Proteome across stages of human erythroid differentiation from CD34+ progenitors in culture (rows 1–227 of 2271)

Human CD34+ hematopoietic stem and progenitor cells from mobilized healthy donors were grown in a three-phase culture with erythropoietin, stem cell factor and IL-3 to drive red blood cell development. Cells were then sorted by flow cytometry into five stages by their surface glycophorin A, Band 3 and CD49d: progenitors, proerythroblasts with early basophilic erythroblasts, late basophilic erythroblasts (pooled from day 7 and day 14 cultures), polychromatophilic erythroblasts and orthochromatic erythroblasts. Each sorted population was analysed by label-free data-independent acquisition.

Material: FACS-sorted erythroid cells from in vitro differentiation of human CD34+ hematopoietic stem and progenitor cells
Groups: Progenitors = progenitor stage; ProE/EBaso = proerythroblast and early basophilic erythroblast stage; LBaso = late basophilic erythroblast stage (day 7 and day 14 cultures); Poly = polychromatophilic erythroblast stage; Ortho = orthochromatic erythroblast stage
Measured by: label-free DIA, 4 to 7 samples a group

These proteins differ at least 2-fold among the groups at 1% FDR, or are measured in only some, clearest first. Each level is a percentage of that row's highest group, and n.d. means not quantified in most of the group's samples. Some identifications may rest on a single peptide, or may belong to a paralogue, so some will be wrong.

Symbol,Description,Progenitors,ProE/EBaso,LBaso,Poly,Ortho
SLC4A1,Band 3 anion transport protein,<1,2,13,46,100
EPB42,Protein 4.2,<1,4,12,42,100
NGRN,Neugrin,<1,1,2,30,100
HBM,Hemoglobin subunit mu,<1,3,14,85,100
GAB2,GRB2-associated-binding protein 2,<1,2,7,24,100
HEMGN,Hemogen,1,7,20,66,100
EPC1,Enhancer of polycomb homolog 1,<1,2,5,23,100
POLI,"Isoform of Q9UNA4, DNA polymerase iota",<1,3,11,40,100
POLR3E,DNA-directed RNA polymerase III subunit RPC5,<1,4,11,42,100
BICRA,BRD4-interacting chromatin-remodeling complex-associated protein,<1,2,5,40,100
SELENBP1,Methanethiol oxidase,2,4,8,29,100
UACA,Uveal autoantigen with coiled-coil domains and ankyrin repeats,<1,3,9,31,100
ISG20,Interferon-stimulated gene 20 kDa protein,2,6,13,38,100
ALDH3A2,Aldehyde dehydrogenase family 3 member A2,<1,4,7,21,100
MARCHF6,E3 ubiquitin-protein ligase MARCHF6,1,3,6,36,100
SLC26A2,Sulfate transporter,100,93,56,20,1
TTLL4,Tubulin monoglutamylase TTLL4,<1,4,9,26,100
CTSH,Pro-cathepsin H,<1,<1,3,26,100
CA1,Carbonic anhydrase 1,<1,9,40,31,100
RTEL1,Regulator of telomere elongation helicase 1,<1,1,4,16,100
TMEM248,Transmembrane protein 248,<1,1,3,19,100
EIF2AK1,Eukaryotic translation initiation factor 2-alpha kinase 1,3,8,17,48,100
ARG1,Arginase-1,7,1,3,9,100
LGALS3,Galectin-3,5,16,30,59,100
STK39,STE20/SPS1-related proline-alanine-rich protein kinase,2,3,9,34,100
YRDC,Threonylcarbamoyl-AMP synthase,3,12,19,39,100
SNCA,Alpha-synuclein,3,2,6,30,100
ZMYM4,Zinc finger MYM-type protein 4,<1,<1,3,10,100
VPS8,Vacuolar protein sorting-associated protein 8 homolog,<1,<1,<1,<1,100
NDRG4,"Isoform of Q9ULP0, Protein NDRG4",4,15,24,49,100
SLC6A9,Sodium- and chloride-dependent glycine transporter 1,4,16,40,82,100
DSP,Desmoplakin,2,3,8,37,100
AHSP,Alpha-hemoglobin-stabilizing protein,4,17,28,58,100
HMBS,Porphobilinogen deaminase,5,15,30,63,100
ALAS2,"5-aminolevulinate synthase, erythroid-specific, mitochondrial",3,11,23,55,100
NCEH1,Neutral cholesterol ester hydrolase 1,6,18,38,66,100
MNDA,Myeloid cell nuclear differentiation antigen,6,32,51,73,100
SPTA1,"Spectrin alpha chain, erythrocytic 1",5,18,27,55,100
CCDC22,Coiled-coil domain-containing protein 22,4,7,18,56,100
RHCE/RHD,Blood group Rh(CE) polypeptide,2,8,22,63,100
PRDX2,Peroxiredoxin-2,6,19,30,54,100
PASK,PAS domain-containing serine/threonine-protein kinase,2,2,2,4,100
BPGM,Bisphosphoglycerate mutase,2,3,6,22,100
H1-0,Histone H1.0,4,5,12,47,100
CLSPN,Claspin,7,7,12,21,100
CA2,Carbonic anhydrase 2,3,18,38,43,100
PLIN2,Perilipin-2,8,5,4,3,100
MPO,Myeloperoxidase,100,3,3,4,4
GRIP2,Glutamate receptor-interacting protein 2,n.d.,3,8,30,100
SLC2A1,"Solute carrier family 2, facilitated glucose transporter member 1",4,7,11,36,100
SPTB,"Spectrin beta chain, erythrocytic",9,19,32,62,100
SYNE1,Nesprin-1,4,5,9,22,100
Mgu,Uroporphyrinogen-III synthase,7,24,45,80,100
RALBP1,RalA-binding protein 1,7,13,19,39,100
NHERF2,Na(+)/H(+) exchange regulatory cofactor NHE-RF2,<1,<1,<1,18,100
CDKN1B,Cyclin-dependent kinase inhibitor 1B,6,5,11,36,100
ARHGAP10,Rho GTPase-activating protein 10,3,5,36,61,100
LGALS1,Galectin-1,100,6,3,3,3
OPTN,Optineurin,10,23,36,62,100
DNAJB2,DnaJ homolog subfamily B member 2,8,9,19,49,100
USP16,Ubiquitin carboxyl-terminal hydrolase 16,7,12,15,28,100
CDC34,Ubiquitin-conjugating enzyme E2 R1,3,6,21,66,100
SLC4A7,Sodium bicarbonate cotransporter 3,<1,2,1,3,100
HSF1,Heat shock factor protein 1,4,7,11,35,100
ABHD6,Monoacylglycerol lipase ABHD6,2,8,23,30,100
MAP2K3,Dual specificity mitogen-activated protein kinase kinase 3,11,15,24,40,100
TMOD1,Tropomodulin-1,7,15,28,60,100
XPO7,"Isoform of Q9UIA9, Exportin-7",9,9,10,15,100
ANXA1,Annexin A1,100,8,5,3,4
EPB41,Protein 4.1,9,18,23,37,100
LPIN2,Phosphatidate phosphatase LPIN2,6,10,15,27,100
MGST3,"Glutathione S-transferase 3, mitochondrial",7,13,25,69,100
CCS,Copper chaperone for superoxide dismutase,10,18,22,41,100
EFL1,Elongation factor-like GTPase 1,5,6,12,49,100
CCNDBP1,Cyclin-D1-binding protein 1,6,8,12,23,100
ARL4A,ADP-ribosylation factor-like protein 4A,5,4,4,14,100
AK1,Adenylate kinase isoenzyme 1,9,29,47,76,100
MOSPD1,Motile sperm domain-containing protein 1,9,19,28,47,100
VCF1,Protein VCF1,7,12,19,44,100
BLVRB,Flavin reductase (NADPH),9,25,35,57,100
DMTN,Dematin,7,11,18,48,100
VIM,Vimentin,100,3,3,2,3
MLYCD,"Malonyl-CoA decarboxylase, mitochondrial",13,23,36,65,100
CORO1A,Coronin-1A,100,6,5,4,4
SEC14L4,SEC14-like protein 4,7,27,42,67,100
TNS1,"Isoform of Q9HBL0, Tensin-1",4,4,10,50,100
HAGH,"Hydroxyacylglutathione hydrolase, mitochondrial",11,24,32,60,100
CCDC71L,Coiled-coil domain-containing protein 71L,8,14,23,55,100
ARRB1,Beta-arrestin-1,100,31,28,20,6
FBXO5,F-box only protein 5,37,54,71,100,9
PRG2,Bone marrow proteoglycan,100,5,6,3,2
TRIM58,E3 ubiquitin-protein ligase TRIM58,4,6,9,20,100
PYCARD,Apoptosis-associated speck-like protein containing a CARD,100,13,9,4,4
BCL2L1,Bcl-2-like protein 1,11,8,9,26,100
HMOX1,Heme oxygenase 1,5,5,3,5,100
OSBP2,Oxysterol-binding protein 2,8,12,15,40,100
TMCC2,Transmembrane and coiled-coil domains protein 2,2,1,<1,5,100
EPX,Eosinophil peroxidase,100,3,5,4,6
UBAC1,Ubiquitin-associated domain-containing protein 1,14,39,64,84,100
SMIM1,Small integral membrane protein 1,10,20,31,66,100
GCLM,Glutamate--cysteine ligase regulatory subunit,13,31,38,63,100
HBQ1,Hemoglobin subunit theta-1,11,28,37,61,100
ITGB2,Integrin beta-2,100,6,4,2,n.d.
NATD1,Protein NATD1,9,21,34,57,100
PHGDH,D-3-phosphoglycerate dehydrogenase,100,6,6,9,16
LCP2,Lymphocyte cytosolic protein 2,100,35,19,11,7
TGFBRAP1,Transforming growth factor-beta receptor-associated protein 1,7,17,24,37,100
RNASET2,Ribonuclease T2,100,15,8,5,6
TANGO2,Transport and Golgi organization protein 2 homolog,10,21,31,67,100
KIF21A,Kinesin-like protein KIF21A,3,3,5,10,100
GFUS,GDP-L-fucose synthase,12,24,33,55,100
YPEL5,Protein yippee-like 5,13,19,24,41,100
CAPG,Macrophage-capping protein,100,4,3,2,2
MAGED2,Melanoma-associated antigen D2,13,25,32,58,100
BASP1,Brain acid soluble protein 1,100,7,4,5,8
FECH,"Ferrochelatase, mitochondrial",10,23,28,58,100
SLC25A37,Mitoferrin-1,n.d.,9,20,51,100
BSDC1,BSD domain-containing protein 1,13,19,25,40,100
PAGE2B/PAGE2,Putative G antigen family E member 3,n.d.,5,13,34,100
S100A11,Protein S100-A11,100,22,14,9,8
ALAD,Delta-aminolevulinic acid dehydratase,13,21,37,72,100
NUSAP1,Nucleolar and spindle-associated protein 1,10,15,31,100,43
FBXO30,F-box only protein 30,13,11,12,17,100
UBE2H,Ubiquitin-conjugating enzyme E2 H,11,11,14,26,100
PRC1,Protein regulator of cytokinesis 1,14,39,73,100,29
ELMO1,Engulfment and cell motility protein 1,100,28,17,9,7
PTPN6,Tyrosine-protein phosphatase non-receptor type 6,100,15,10,5,7
STOM,Stomatin,9,10,16,42,100
ICAM3,Intercellular adhesion molecule 3,100,19,11,7,7
SH3BGRL3,SH3 domain-binding glutamic acid-rich-like protein 3,54,14,12,18,100
CST7,Cystatin-F,100,14,11,8,8
RRM2,Ribonucleoside-diphosphate reductase subunit M2,27,38,64,100,18
TTC13,Tetratricopeptide repeat protein 13,11,12,8,21,100
RBM38,RNA-binding protein 38,15,25,37,64,100
RAD23A,UV excision repair protein RAD23 homolog A,15,25,33,57,100
HPS1,BLOC-3 complex member HPS1,6,7,10,15,100
CYSTM1,Cysteine-rich and transmembrane domain-containing protein 1,11,22,25,43,100
H1-2,Histone H1.2,10,13,21,49,100
HECTD4,"Isoform of Q9Y4D8, Probable E3 ubiquitin-protein ligase HECTD4",11,13,21,43,100
ANXA2,Annexin A2,100,38,24,12,10
ANKRD27,Ankyrin repeat domain-containing protein 27,100,84,54,30,12
FTH1,Ferritin heavy chain,8,13,19,51,100
RNF13,E3 ubiquitin-protein ligase RNF13,6,6,10,47,100
LCP1,Plastin-2,100,25,19,13,10
HMG20B,SWI/SNF-related matrix-associated actin-dependent regulator of chromatin subfamily E member 1-related,8,8,8,20,100
HSPB7,"Isoform of Q9UBY9, Heat shock 27kDa protein family, member 7 (Cardiovascular), isoform CRA_c",n.d.,n.d.,9,28,100
ARHGAP15,Rho GTPase-activating protein 15,100,48,31,20,8
GCLC,Glutamate--cysteine ligase catalytic subunit,14,19,26,49,100
WIPF1,WAS/WASL-interacting protein family member 1,100,7,5,n.d.,n.d.
DNAJB4,DnaJ homolog subfamily B member 4,19,32,39,60,100
ACHE,Acetylcholinesterase,n.d.,16,34,64,100
ARHGDIB,Rho GDP-dissociation inhibitor 2,100,22,17,12,13
EHD3,EH domain-containing protein 3,n.d.,5,21,100,n.d.
CTSG,Cathepsin G,100,5,4,6,14
MARCKSL1,MARCKS-related protein,100,55,36,24,19
FABP5,Fatty acid-binding protein 5,100,36,23,12,11
DMAC1,Distal membrane-arm assembly complex protein 1,99,100,79,49,14
CDK17,Cyclin-dependent kinase 17,15,6,10,33,100
ANXA3,Annexin A3,7,16,31,50,100
CLC,Galectin-10,100,6,5,7,9
PKM,Pyruvate kinase PKM,100,20,14,14,13
PPOX,Protoporphyrinogen oxidase,15,31,37,59,100
RAB3IL1,Guanine nucleotide exchange factor for Rab-3A,11,23,37,68,100
MTHFD2,"Bifunctional methylenetetrahydrofolate dehydrogenase/cyclohydrolase, mitochondrial",11,11,14,33,100
PI4K2A,Phosphatidylinositol 4-kinase type 2-alpha,18,24,30,46,100
H1-3,Histone H1.3,14,16,27,59,100
TNFRSF19,Tumor necrosis factor receptor superfamily member 19,3,9,20,100,n.d.
ERMAP,Erythroid membrane-associated protein,14,37,57,82,100
TK1,"Thymidine kinase, cytosolic",23,42,72,100,23
ANK1,Ankyrin-1,16,24,32,59,100
ARG2,"Arginase-2, mitochondrial",5,4,2,26,100
GPCPD1,Glycerophosphocholine phosphodiesterase GPCPD1,10,11,16,34,100
ADAMTS10,A disintegrin and metalloproteinase with thrombospondin motifs 10,3,4,7,47,100
DEF6,Differentially expressed in FDCP 6 homolog,22,19,19,81,100
MAP7D1,MAP7 domain-containing protein 1,100,60,52,34,12
CAT,Catalase,18,23,29,58,100
FCHO2,F-BAR domain only protein 2,18,36,53,73,100
ABCA7,Phospholipid-transporting ATPase ABCA7,9,14,16,29,100
PTMS,Parathymosin,16,14,18,43,100
STING1,Stimulator of interferon genes protein,100,28,17,24,12
RRBP1,Ribosome-binding protein 1,100,48,37,24,17
IQSEC1,IQ motif and SEC7 domain-containing protein 1,20,51,73,100,98
CHMP2A,Charged multivesicular body protein 2a,18,24,33,60,100
PGM2L1,"Glucose 1,6-bisphosphate synthase",12,13,19,59,100
OR10A4,Olfactory receptor 10A4,14,17,32,59,100
PTPRC,Receptor-type tyrosine-protein phosphatase C,100,19,13,7,n.d.
HLA-DRB1,"HLA class II histocompatibility antigen, DRB1 beta chain",100,15,11,5,n.d.
EPN2,Epsin-2,15,25,35,75,100
GLUL,Glutamine synthetase,38,20,16,19,100
FOXO3,Forkhead box protein O3,10,11,15,31,100
RIOK3,Serine/threonine-protein kinase RIO3,14,17,23,35,100
RGCC,Regulator of cell cycle RGCC,14,20,34,71,100
MYL4,Myosin light chain 4,18,37,55,89,100
ENPP3,Ectonucleotide pyrophosphatase/phosphodiesterase family member 3,100,12,6,n.d.,n.d.
POLR3D,DNA-directed RNA polymerase III subunit RPC4,100,94,79,64,23
POLE4,DNA polymerase epsilon subunit 4,89,100,99,66,19
TASOR,Protein TASOR,5,11,30,100,1
EIF4G3,"Isoform of O43432, Eukaryotic translation initiation factor 4 gamma 3",24,20,20,18,100
LAPTM5,Lysosomal-associated transmembrane protein 5,100,82,45,9,9
ADD2,Beta-adducin,19,46,61,88,100
GYPC,Glycophorin-C,13,25,42,55,100
RAB6B,Ras-related protein Rab-6B,13,20,30,79,100
RILP,Rab-interacting lysosomal protein,17,27,36,58,100
WDR36,WD repeat-containing protein 36,100,91,82,51,23
SERPINB1,Leukocyte elastase inhibitor,100,18,13,13,18
CPOX,"Oxygen-dependent coproporphyrinogen-III oxidase, mitochondrial",14,29,38,87,100
BTG3,Protein BTG3,100,11,11,n.d.,n.d.
WIPI1,WD repeat domain phosphoinositide-interacting protein 1,8,19,28,49,100
TRAK2,Trafficking kinesin-binding protein 2,15,9,14,42,100
CYB5A,Cytochrome b5,21,45,58,81,100
NPL,N-acetylneuraminate lyase,21,34,51,67,100
GALNT1,Polypeptide N-acetylgalactosaminyltransferase 1,100,60,45,20,11
H1-6,Histone H1t,9,9,28,50,100
DDAH2,Putative hydrolase DDAH2,100,18,14,13,12
NMRAL1,NmrA-like family domain-containing protein 1,100,81,48,8,n.d.
RANBP10,Ran-binding protein 10,21,39,51,70,100
LYZ,Lysozyme C,100,4,5,7,49
KLF13,Krueppel-like factor 13,19,36,66,100,58
TPM1,"Isoform of P09493, Tropomyosin 1 (Alpha), isoform CRA_m",24,38,49,63,100
DCAF11,DDB1- and CUL4-associated factor 11,18,33,48,78,100
GAPVD1,GTPase-activating protein and VPS9 domain-containing protein 1,21,24,31,46,100
KIT,Mast/stem cell growth factor receptor Kit,94,100,51,17,18
CYBRD1,Plasma membrane ascorbate-dependent reductase CYBRD1,20,48,56,65,100
GABARAPL2,Gamma-aminobutyric acid receptor-associated protein-like 2,26,38,43,53,100
IRF9,Interferon regulatory factor 9,20,20,29,60,100
H2AX,Histone H2AX,16,21,31,57,100
APBB1IP,Amyloid beta A4 precursor protein-binding family B member 1-interacting protein,100,63,51,17,11

Red cell membrane and cytoskeletal proteins (Band 3, protein 4.2), hemoglobin subunit mu, hemogen and selenium-binding protein 1 rise steadily and peak in orthochromatic erythroblasts, as the cell narrows its proteome toward the mature red cell. Proteins such as HLA-DPA1, SLFN11 and PRMT1 are highest in the progenitor fraction.